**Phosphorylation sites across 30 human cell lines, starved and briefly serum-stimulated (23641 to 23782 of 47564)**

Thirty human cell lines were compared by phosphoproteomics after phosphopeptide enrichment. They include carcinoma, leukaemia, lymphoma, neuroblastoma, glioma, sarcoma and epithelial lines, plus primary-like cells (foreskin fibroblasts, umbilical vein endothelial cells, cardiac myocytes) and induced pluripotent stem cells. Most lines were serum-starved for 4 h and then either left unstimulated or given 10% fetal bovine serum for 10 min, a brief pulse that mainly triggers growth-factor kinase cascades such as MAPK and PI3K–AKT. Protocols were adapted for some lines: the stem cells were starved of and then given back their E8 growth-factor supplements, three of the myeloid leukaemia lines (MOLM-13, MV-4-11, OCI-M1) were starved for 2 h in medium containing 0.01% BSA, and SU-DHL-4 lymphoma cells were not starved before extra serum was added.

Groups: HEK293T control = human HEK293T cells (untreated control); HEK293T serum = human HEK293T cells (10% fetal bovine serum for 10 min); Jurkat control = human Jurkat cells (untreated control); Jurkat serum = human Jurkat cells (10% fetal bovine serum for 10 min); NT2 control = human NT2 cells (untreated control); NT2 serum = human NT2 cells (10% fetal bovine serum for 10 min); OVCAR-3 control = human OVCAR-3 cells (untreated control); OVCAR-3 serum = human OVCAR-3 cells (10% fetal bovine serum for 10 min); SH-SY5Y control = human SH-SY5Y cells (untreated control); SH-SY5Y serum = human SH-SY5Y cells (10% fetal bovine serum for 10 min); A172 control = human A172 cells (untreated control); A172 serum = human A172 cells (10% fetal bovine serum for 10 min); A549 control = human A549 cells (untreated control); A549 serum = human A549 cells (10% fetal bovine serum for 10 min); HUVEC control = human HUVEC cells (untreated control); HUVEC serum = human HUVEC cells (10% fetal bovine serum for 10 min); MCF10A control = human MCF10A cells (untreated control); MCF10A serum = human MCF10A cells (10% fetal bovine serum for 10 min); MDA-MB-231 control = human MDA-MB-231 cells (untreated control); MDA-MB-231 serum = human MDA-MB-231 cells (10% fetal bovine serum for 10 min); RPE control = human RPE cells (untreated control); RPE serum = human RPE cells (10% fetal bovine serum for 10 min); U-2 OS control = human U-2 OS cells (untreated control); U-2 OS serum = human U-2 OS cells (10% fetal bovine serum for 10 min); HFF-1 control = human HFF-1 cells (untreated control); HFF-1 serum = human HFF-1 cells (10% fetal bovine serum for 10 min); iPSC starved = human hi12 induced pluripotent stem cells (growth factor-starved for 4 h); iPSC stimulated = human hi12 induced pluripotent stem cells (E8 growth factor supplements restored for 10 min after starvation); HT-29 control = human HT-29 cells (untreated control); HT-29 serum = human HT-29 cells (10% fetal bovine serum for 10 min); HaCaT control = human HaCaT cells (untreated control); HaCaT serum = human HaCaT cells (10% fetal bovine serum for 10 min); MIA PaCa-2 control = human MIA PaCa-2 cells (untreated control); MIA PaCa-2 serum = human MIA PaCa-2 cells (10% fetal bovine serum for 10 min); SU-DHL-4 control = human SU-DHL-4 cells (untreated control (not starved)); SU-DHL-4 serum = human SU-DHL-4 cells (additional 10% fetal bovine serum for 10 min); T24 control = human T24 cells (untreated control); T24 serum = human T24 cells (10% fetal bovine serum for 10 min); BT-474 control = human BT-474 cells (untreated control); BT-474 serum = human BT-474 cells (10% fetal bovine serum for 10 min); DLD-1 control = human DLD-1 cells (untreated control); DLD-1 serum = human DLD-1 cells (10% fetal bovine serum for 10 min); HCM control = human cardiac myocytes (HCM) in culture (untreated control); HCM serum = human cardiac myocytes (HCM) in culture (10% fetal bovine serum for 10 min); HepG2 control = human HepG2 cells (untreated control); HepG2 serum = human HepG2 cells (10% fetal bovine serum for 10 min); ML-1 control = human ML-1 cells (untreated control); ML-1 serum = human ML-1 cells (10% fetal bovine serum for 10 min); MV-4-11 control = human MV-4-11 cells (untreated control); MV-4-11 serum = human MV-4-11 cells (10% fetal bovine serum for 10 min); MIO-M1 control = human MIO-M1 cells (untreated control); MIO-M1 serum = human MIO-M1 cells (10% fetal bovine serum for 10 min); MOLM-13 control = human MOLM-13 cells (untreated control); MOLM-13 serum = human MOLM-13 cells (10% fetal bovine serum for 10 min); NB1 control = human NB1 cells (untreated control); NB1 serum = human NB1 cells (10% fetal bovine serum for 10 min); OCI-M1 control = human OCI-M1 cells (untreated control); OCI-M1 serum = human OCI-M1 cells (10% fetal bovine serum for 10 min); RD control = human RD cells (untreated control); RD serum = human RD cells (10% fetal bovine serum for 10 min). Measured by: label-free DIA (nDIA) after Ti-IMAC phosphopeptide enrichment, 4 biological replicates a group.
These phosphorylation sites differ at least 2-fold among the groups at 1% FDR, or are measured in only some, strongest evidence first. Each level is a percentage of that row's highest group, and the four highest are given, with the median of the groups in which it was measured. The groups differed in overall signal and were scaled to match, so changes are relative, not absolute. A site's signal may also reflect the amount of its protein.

KANSL1 T1003 [Q7Z3B3]: RD control (100), DLD-1 serum (60), U-2 OS serum (47), SU-DHL-4 control (36), median of 24 (12); KMT2C S4071 [Q8NEZ4]: BT-474 control (100), BT-474 serum (77), SH-SY5Y control (73), NB1 control (58), median of 20 (23); SPEG S2458 [Q15772]: A172 serum (100), HFF-1 serum (91), A172 control (84), MIO-M1 serum (56), median of 18 (25); RACGAP1 T588 [Q9H0H5]: HaCaT control (100), MIO-M1 control (45), HaCaT serum (38), T24 control (35), median of 34 (8); MYO18A S2007 [Q92614]: HT-29 serum (100), RPE control (93), HT-29 control (91), A549 control (90), median of 60 (31); PTPN1 S15 [P18031]: Jurkat serum (100), Jurkat control (74), MV-4-11 serum (7), HepG2 control (4), median of 6 (4); PLEKHG2 S610 [Q9H7P9]: MIO-M1 control (100), OVCAR-3 serum (73), ML-1 control (72), OVCAR-3 control (65), median of 46 (25); ARHGAP21 S606 [Q5T5U3]: MIO-M1 control (100), MIO-M1 serum (95), ML-1 control (54), HFF-1 control (47), median of 38 (17); CORO1A S422 [P31146]: MV-4-11 serum (100), MV-4-11 control (85), SU-DHL-4 serum (72), SU-DHL-4 control (51), median of 8 (36); VDAC1 S35 [P21796]: MCF10A control (100), MCF10A serum (66), A549 control (21), A549 serum (19), median of 28 (7); CEP192 S812 [Q8TEP8]: HepG2 serum (100), HepG2 control (37), HT-29 control (8), HT-29 serum (4), median of 6 (4); GTF2F1 T427 [P35269]: BT-474 serum (100), HCM serum (59), T24 serum (34), BT-474 control (26), median of 22 (3); PLCG2 Y1217 [P16885]: SU-DHL-4 control (100), SU-DHL-4 serum (83), MV-4-11 control (8), MV-4-11 serum (5), median of 8 (4); IL16 S922 [Q14005]: SU-DHL-4 control (100), SU-DHL-4 serum (80), MV-4-11 control (16), MV-4-11 serum (12), median of 8 (2); PAX9 T175 [P55771]: BT-474 control (100), BT-474 serum (98), HaCaT serum (32), HaCaT control (29), median of 14 (13); TRIM35 S4 [Q9UPQ4]: Jurkat control (100), Jurkat serum (100), NT2 control (99), NT2 serum (83), median of 28 (29); GARNL3 S424 [Q5VVW2]: NB1 serum (100), NB1 control (50), OVCAR-3 control (25), BT-474 serum (22), median of 14 (10); SORL1 S82 [Q92673]: HepG2 serum (100), HepG2 control (65), SU-DHL-4 serum (11), SU-DHL-4 control (9), median of 8 (4); PYM1 S117 [Q9BRP8]: MCF10A control (100), HFF-1 control (70), HT-29 serum (70), MCF10A serum (70), median of 60 (27); CMSS1 T212 [Q9BQ75]: Jurkat control (100), T24 serum (76), Jurkat serum (73), HEK293T control (46), median of 18 (32); MIGA2 S220 [Q7L4E1]: HaCaT serum (100), BT-474 control (90), HaCaT control (85), BT-474 serum (70), median of 32 (9); NOL8 S378 [Q76FK4]: Jurkat serum (100), Jurkat control (92), MV-4-11 serum (47), OCI-M1 serum (39), median of 16 (11).
CEP350 S930 [Q5VT06]: NB1 control (100), NB1 serum (96), ML-1 serum (54), RD control (45), median of 14 (18); NUFIP2 S629 [Q7Z417]: MIA PaCa-2 serum (100), MCF10A serum (98), DLD-1 serum (97), A172 control (97), median of 60 (60); SEC62 S356 [Q99442]: A172 serum (100), HepG2 serum (96), MV-4-11 serum (94), MOLM-13 serum (91), median of 60 (44); TGS1 S189 [Q96RS0]: MIA PaCa-2 control (100), Jurkat serum (84), MIA PaCa-2 serum (74), Jurkat control (57), median of 28 (9); R3HDM4 T17 [Q96D70]: iPSC stimulated (100), OVCAR-3 serum (96), OVCAR-3 control (86), iPSC starved (86), median of 28 (19); FANCB S456 [Q8NB91]: U-2 OS serum (100), U-2 OS control (64), NT2 serum (49), SH-SY5Y serum (29), median of 24 (11); PKP4 S669 [Q99569]: HepG2 serum (100), HepG2 control (81), MCF10A control (70), HFF-1 serum (67), median of 32 (23); SRF S370 [P11831]: Jurkat control (100), Jurkat serum (98), HepG2 control (70), HepG2 serum (66), median of 60 (26); PAWR S233 [Q96IZ0]: T24 serum (100), SU-DHL-4 serum (89), HaCaT control (86), OVCAR-3 control (72), median of 16 (50); ARHGEF5 S1162 [Q12774]: OVCAR-3 serum (100), OVCAR-3 control (90), HFF-1 serum (71), ML-1 serum (58), median of 20 (23); FOXM1 S704 [Q08050]: U-2 OS serum (100), MDA-MB-231 control (97), U-2 OS control (94), MDA-MB-231 serum (91), median of 52 (48); SORBS1 S259 [Q9BX66]: HepG2 control (100), HepG2 serum (92), iPSC stimulated (52), iPSC starved (47), median of 12 (28); SNX18 S196 [Q96RF0]: HFF-1 serum (100), HFF-1 control (85), HCM control (36), OVCAR-3 control (22), median of 14 (11); MUC5AC S2239 [P98088]: HT-29 serum (100), HT-29 control (71), DLD-1 control (3), DLD-1 serum (2), median of 6 (2); DVL3 T695 [Q92997]: ML-1 control (100), U-2 OS control (71), OVCAR-3 control (44), HaCaT serum (43), median of 40 (14); SOX6 S454 [P35712]: RD control (100), RD serum (93), MIO-M1 serum (92), MIO-M1 control (89), median of 14 (52); KMT2C S4267 [Q8NEZ4]: HT-29 serum (100), BT-474 serum (91), HT-29 control (88), BT-474 control (75), median of 60 (34); PALM3 S284 [A6NDB9]: NT2 control (100), iPSC stimulated (6), U-2 OS control (3), iPSC starved (2), median of 6 (2); LIMS1 T321 [P48059]: HCM control (100), HCM serum (81), HUVEC control (30), MIO-M1 control (26), median of 22 (11); SYNPO2 T755 [Q9UMS6]: HCM control (100), HCM serum (77), RD serum (68), RD control (50), median of 14 (9); ERBIN T917 [Q96RT1]: MIA PaCa-2 serum (100), MIA PaCa-2 control (95), MDA-MB-231 control (77), MDA-MB-231 serum (<1); F2R S406 [P25116]: HCM control (100), ML-1 control (64), HCM serum (45), MIO-M1 serum (31), median of 12 (11).
NAV1 S806 [Q8NEY1]: HCM control (100), HCM serum (72), RD control (27), HFF-1 control (16), median of 14 (5); ULK1 S638 [O75385]: A172 serum (100), A172 control (91), HUVEC control (81), OVCAR-3 control (79), median of 60 (41); CEP250 S2332 [Q9BV73]: SU-DHL-4 control (100), SU-DHL-4 serum (83), HaCaT control (35), HaCaT serum (21), median of 8 (11); PRRC2B S1185 [Q5JSZ5]: HT-29 control (100), HEK293T control (98), HaCaT control (68), HT-29 serum (55), median of 12 (10); ZBTB44 S191 [Q8NCP5]: MOLM-13 control (100), MOLM-13 serum (80), OCI-M1 control (55), OCI-M1 serum (51), median of 30 (9); SRRM2 S322 [Q9UQ35]: Jurkat serum (100), Jurkat control (95), HEK293T control (79), MIA PaCa-2 control (75), median of 60 (43); PRRC2C T2682 [Q9Y520]: HFF-1 control (100), HUVEC control (75), RPE control (67), MIO-M1 control (62), median of 60 (31); PYGO2 T302 [Q9BRQ0]: HFF-1 control (100), NT2 control (83), HFF-1 serum (81), HaCaT control (80), median of 60 (43); PKP2 S34 [Q99959]: MCF10A control (100), MCF10A serum (78), HepG2 control (50), HepG2 serum (46), median of 14 (18); BRAF T401 [P15056]: MIO-M1 control (100), HCM serum (90), MIO-M1 serum (88), HCM control (84), median of 60 (36); IBTK S1113 [Q9P2D0]: HepG2 control (100), HepG2 serum (91), OCI-M1 serum (52), OCI-M1 control (44), median of 30 (14); SYT7 S52 [O43581]: BT-474 serum (100), BT-474 control (96), HT-29 control (11), DLD-1 control (6), median of 10 (4); RBBP7 S95 [Q16576]: MV-4-11 control (100), Jurkat control (60), MV-4-11 serum (59), Jurkat serum (48), median of 30 (17); ADRM1 T217 [Q16186]: OCI-M1 control (100), OCI-M1 serum (91), T24 control (84), iPSC starved (81), median of 58 (26); NCBP2 S13 [P52298]: MIA PaCa-2 serum (100), HUVEC serum (97), MIA PaCa-2 control (90), HUVEC control (87), median of 56 (36); RFX5 T614 [P48382]: SU-DHL-4 serum (100), SU-DHL-4 control (83), OCI-M1 control (16), OCI-M1 serum (16), median of 8 (7); EEIG2 T268 [Q5T8I3]: T24 serum (100), NB1 serum (12), T24 control (9), MIO-M1 serum (8), median of 8 (4); HCK S261 [P08631]: SH-SY5Y serum (100), MOLM-13 serum (93), SH-SY5Y control (89), MOLM-13 control (86), median of 16 (13); MDN1 T5123 [Q9NU22]: OVCAR-3 serum (100), T24 serum (87), BT-474 serum (69), DLD-1 serum (55), median of 20 (9); SMCHD1 S259 [A6NHR9]: SU-DHL-4 control (100), SU-DHL-4 serum (88), MOLM-13 serum (33), HepG2 serum (25), median of 10 (19); CRMP1 S542 [Q14194]: NB1 control (100), NT2 control (86), A172 control (69), NT2 serum (35), median of 14 (9); RRP1 S272 [P56182]: HEK293T control (100), MOLM-13 control (95), A549 control (78), MOLM-13 serum (65), median of 32 (14).
LDB1 Y52 [Q86U70]: RPE serum (100), NT2 control (79), HFF-1 serum (54), iPSC starved (36), median of 16 (22); SLX4 S1342 [Q8IY92]: A172 serum (100), SU-DHL-4 control (88), SU-DHL-4 serum (87), A172 control (60), median of 32 (22); ATXN2L S339 [Q8WWM7]: HepG2 control (100), NT2 control (91), HFF-1 control (84), HUVEC control (82), median of 60 (47); RHBDF2 S239 [Q6PJF5]: ML-1 serum (100), MIO-M1 serum (65), OVCAR-3 serum (42), MCF10A serum (38), median of 34 (10); ARHGEF7 S518 [Q14155]: HFF-1 control (100), HFF-1 serum (87), SU-DHL-4 control (67), SU-DHL-4 serum (58), median of 60 (28); HERC1 T1429 [Q15751]: HCM control (100), ML-1 control (98), NB1 serum (91), NB1 control (86), median of 16 (36); DOCK9 S1261 [Q9BZ29]: HUVEC control (100), HT-29 serum (85), HT-29 control (69), HUVEC serum (66), median of 10 (19); ZBTB38 S200 [Q8NAP3]: HCM serum (100), RPE serum (60), T24 serum (41), HFF-1 serum (32), median of 20 (3); NUMA1 S1145 [Q14980]: SU-DHL-4 control (100), SU-DHL-4 serum (66), T24 control (5), HaCaT serum (3), median of 8 (2); USP32 S1350 [Q8NFA0]: MDA-MB-231 serum (100), iPSC stimulated (95), MDA-MB-231 control (83), MIA PaCa-2 serum (81), median of 60 (21); TP53BP1 S1068 [Q12888]: ML-1 serum (100), ML-1 control (97), RD serum (78), MIO-M1 serum (76), median of 58 (33); RPRD2 T426 [Q5VT52]: SU-DHL-4 control (100), OCI-M1 control (60), NB1 serum (43), BT-474 control (40), median of 50 (12); LMNB1 S58 [P20700]: T24 serum (100), SH-SY5Y control (81), NB1 control (77), MV-4-11 control (76), median of 60 (44); TFE3 S246 [P19532]: HFF-1 serum (100), HFF-1 control (75), A172 control (56), A172 serum (51), median of 12 (22); PRCC S267 [Q92733]: U-2 OS serum (100), Jurkat serum (58), Jurkat control (56), SH-SY5Y serum (48), median of 36 (10); CSNK1E S408 [P49674]: HUVEC control (100), NB1 control (86), HCM serum (69), HFF-1 control (67), median of 26 (29); BCLAF1 S228 [Q9NYF8]: MV-4-11 serum (100), HepG2 serum (61), RD serum (61), HepG2 control (54), median of 58 (22); CERT1 S141 [Q9Y5P4]: MV-4-11 serum (100), SU-DHL-4 control (81), MV-4-11 control (77), SU-DHL-4 serum (58), median of 20 (13); ARHGAP23 S611 [Q9P227]: HFF-1 serum (100), HaCaT serum (69), HFF-1 control (64), RPE serum (60), median of 30 (14); FASN S265 [P49327]: OVCAR-3 control (100), OVCAR-3 serum (96), MCF10A control (96), HepG2 control (91), median of 24 (24); NUP188 S1387 [Q5SRE5]: MCF10A control (100), MCF10A serum (74), ML-1 serum (55), ML-1 control (43), median of 48 (12); HUWE1 T2366 [Q7Z6Z7]: NT2 serum (100), NT2 control (99), iPSC stimulated (80), iPSC starved (71), median of 14 (32).
ETV6 S47 [P41212]: MOLM-13 serum (100), MOLM-13 control (71), OCI-M1 serum (47), MV-4-11 serum (36), median of 12 (17); SNIP1 S225 [Q8TAD8]: SU-DHL-4 control (100), SU-DHL-4 serum (86), OCI-M1 serum (40), OCI-M1 control (36), median of 16 (2); FAM83H T822 [Q6ZRV2]: HaCaT control (100), HaCaT serum (65), MCF10A control (9), MCF10A serum (6), median of 6 (6); MIS18BP1 S761 [Q6P0N0]: MDA-MB-231 serum (100), BT-474 control (67), MDA-MB-231 control (66), BT-474 serum (63), median of 38 (11); TRIM29 S98 [Q14134]: HaCaT control (100), MCF10A control (48), HaCaT serum (39), MCF10A serum (35), median of 8 (12); BUD13 S188 [Q9BRD0]: Jurkat control (100), HaCaT control (48), Jurkat serum (45), SH-SY5Y serum (29), median of 16 (9); EPS15L1 S229 [Q9UBC2]: HCM serum (100), HFF-1 serum (87), HCM control (85), A172 control (81), median of 60 (50); AGO3 S124 [Q9H9G7]: OVCAR-3 control (100), OVCAR-3 serum (43), A549 control (9), HT-29 serum (5), median of 6 (5); DOCK11 S23 [Q5JSL3]: MIA PaCa-2 serum (100), MIA PaCa-2 control (90), HFF-1 serum (26), OVCAR-3 control (26), median of 22 (9); CHD8 S553 [Q9HCK8]: SH-SY5Y serum (100), SH-SY5Y control (92), BT-474 control (84), NB1 serum (74), median of 52 (26); WDFY3 S984 [Q8IZQ1]: RPE serum (100), HUVEC serum (87), A172 serum (75), MCF10A serum (73), median of 26 (11); RNF126 S5 [Q9BV68]: SU-DHL-4 control (100), SU-DHL-4 serum (88), HaCaT control (57), HaCaT serum (47), median of 22 (24); MAP3K21 S994 [Q5TCX8]: MCF10A serum (100), MCF10A control (15), DLD-1 serum (13), DLD-1 control (10), median of 8 (6); WRAP53 S54 [Q9BUR4]: A549 control (100), A549 serum (95), A172 control (72), A172 serum (70), median of 56 (32); OCRL T405 [Q01968]: HCM control (100), HCM serum (53), SH-SY5Y serum (13), SH-SY5Y control (9), median of 12 (4); EIF4G2 T508 [P78344]: OVCAR-3 control (100), HFF-1 control (90), RPE control (70), HaCaT control (68), median of 60 (31); KIAA0753 S826 [Q2KHM9]: DLD-1 serum (100), RPE control (88), MIO-M1 control (84), SH-SY5Y serum (81), median of 60 (46); YEATS2 S465 [Q9ULM3]: HT-29 control (100), NT2 control (97), SU-DHL-4 control (96), NB1 control (90), median of 60 (50); PKP4 S179 [Q99569]: ML-1 control (100), ML-1 serum (74), HCM serum (61), HCM control (58), median of 26 (20); CDKL5 S479 [O76039]: NT2 control (100), NT2 serum (68), A549 control (68), A549 serum (58), median of 26 (17); EXOC4 S17 [Q96A65]: HFF-1 serum (100), MCF10A serum (78), HCM serum (69), HT-29 control (45), median of 28 (17); SLX4 S169 [Q8IY92]: U-2 OS serum (100), U-2 OS control (84), NT2 control (79), iPSC starved (73), median of 46 (41).
SP1 S73 [P08047]: SU-DHL-4 serum (100), DLD-1 control (90), BT-474 serum (78), MV-4-11 serum (77), median of 42 (50); REPS1 S273 [Q96D71]: HCM serum (100), A172 serum (57), HCM control (46), A172 control (33), median of 20 (10); DAPK1 T681 [P53355]: A172 serum (100), A172 control (57), HUVEC control (3), HUVEC serum (<1), median of 6 (<1); TSC22D4 S233 [Q9Y3Q8]: SH-SY5Y serum (100), ML-1 serum (63), A172 serum (63), A172 control (52), median of 28 (20); TCP11L1 S99 [Q9NUJ3]: HCM serum (100), HCM control (65), HUVEC control (43), HUVEC serum (43), median of 32 (13); PHIP S1457 [Q8WWQ0]: SU-DHL-4 control (100), SU-DHL-4 serum (70), NT2 control (7), SH-SY5Y control (3), median of 10 (2); BLNK S236 [Q8WV28]: SU-DHL-4 serum (100), SU-DHL-4 control (99), BT-474 serum (57), BT-474 control (42), median of 10 (7); ASXL2 S845 [Q76L83]: SU-DHL-4 control (100), MOLM-13 control (87), HCM control (86), SU-DHL-4 serum (84), median of 32 (36); ZNF629 S124 [Q9UEG4]: HEK293T serum (100), OCI-M1 control (51), HEK293T control (48), MDA-MB-231 control (42), median of 16 (15); CHEK1 S305 [O14757]: OCI-M1 serum (100), OCI-M1 control (92), Jurkat serum (56), Jurkat control (55), median of 10 (41); FOXJ3 S223 [Q9UPW0]: MV-4-11 serum (100), MV-4-11 control (98), Jurkat control (95), SU-DHL-4 serum (93), median of 60 (31); PODXL S537 [O00592]: A172 serum (100), A172 control (72), NT2 serum (63), iPSC stimulated (52), median of 24 (7); ITGB1 T789 [P05556]: HCM control (100), HCM serum (95), HUVEC serum (48), HUVEC control (45), median of 12 (23); NAT10 T686 [Q9H0A0]: OCI-M1 control (100), Jurkat serum (94), OCI-M1 serum (85), iPSC stimulated (77), median of 34 (28); TRIM24 S667 [O15164]: iPSC stimulated (100), HepG2 control (99), HepG2 serum (93), SH-SY5Y control (86), median of 60 (19); KTN1 S87 [Q86UP2]: MDA-MB-231 serum (100), MCF10A serum (72), MIA PaCa-2 serum (62), ML-1 serum (56), median of 26 (13); ARHGAP29 S204 [Q52LW3]: OVCAR-3 serum (100), OVCAR-3 control (70), HUVEC serum (43), HUVEC control (36), median of 8 (13); TRIM3 T537 [O75382]: A172 control (100), MDA-MB-231 serum (36), A172 serum (35), HEK293T control (28), median of 14 (15); EPN2 T167 [O95208]: HCM serum (100), HCM control (93), ML-1 serum (72), ML-1 control (51), median of 20 (10); OSBP T332 [P22059]: HCM serum (100), BT-474 serum (85), HFF-1 serum (53), NB1 serum (47), median of 24 (15); SYNJ2 T510 [O15056]: RPE serum (100), MIO-M1 serum (74), U-2 OS serum (60), Jurkat control (40), median of 14 (28); ATF7IP S334 [Q6VMQ6]: NT2 control (100), NT2 serum (90), SU-DHL-4 control (66), SU-DHL-4 serum (61), median of 18 (13).
EXOC7 S283 [Q9UPT5]: HEK293T control (100), HCM control (92), HCM serum (77), HEK293T serum (67), median of 12 (25); PTPN3 T326 [P26045]: MCF10A serum (100), MCF10A control (88), A549 control (53), MIA PaCa-2 control (36), median of 22 (9); SIPA1 S912 [Q96FS4]: HUVEC serum (100), HFF-1 serum (82), HUVEC control (53), ML-1 serum (39), median of 22 (15); PRKD2 S206 [Q9BZL6]: A549 serum (100), HaCaT serum (72), HUVEC serum (66), HCM control (41), median of 30 (17); ERRFI1 S334 [Q9UJM3]: MIA PaCa-2 control (100), MIA PaCa-2 serum (38), DLD-1 control (13), MDA-MB-231 control (10), median of 10 (7); TPX2 T59 [Q9ULW0]: T24 control (100), BT-474 serum (76), MDA-MB-231 serum (71), BT-474 control (68), median of 20 (8); MAP1B T1853 [P46821]: NB1 control (100), MIO-M1 control (96), NB1 serum (76), MIO-M1 serum (58), median of 26 (28); RAVER2 S624 [Q9HCJ3]: SH-SY5Y serum (100), U-2 OS control (48), U-2 OS serum (48), HEK293T serum (45), median of 20 (13); WNK2 S1777 [Q9Y3S1]: NT2 control (100), HEK293T control (72), NT2 serum (62), HEK293T serum (54), median of 22 (23); GAB2 S281 [Q9UQC2]: OCI-M1 serum (100), OCI-M1 control (61), A172 serum (58), A172 control (38), median of 18 (12).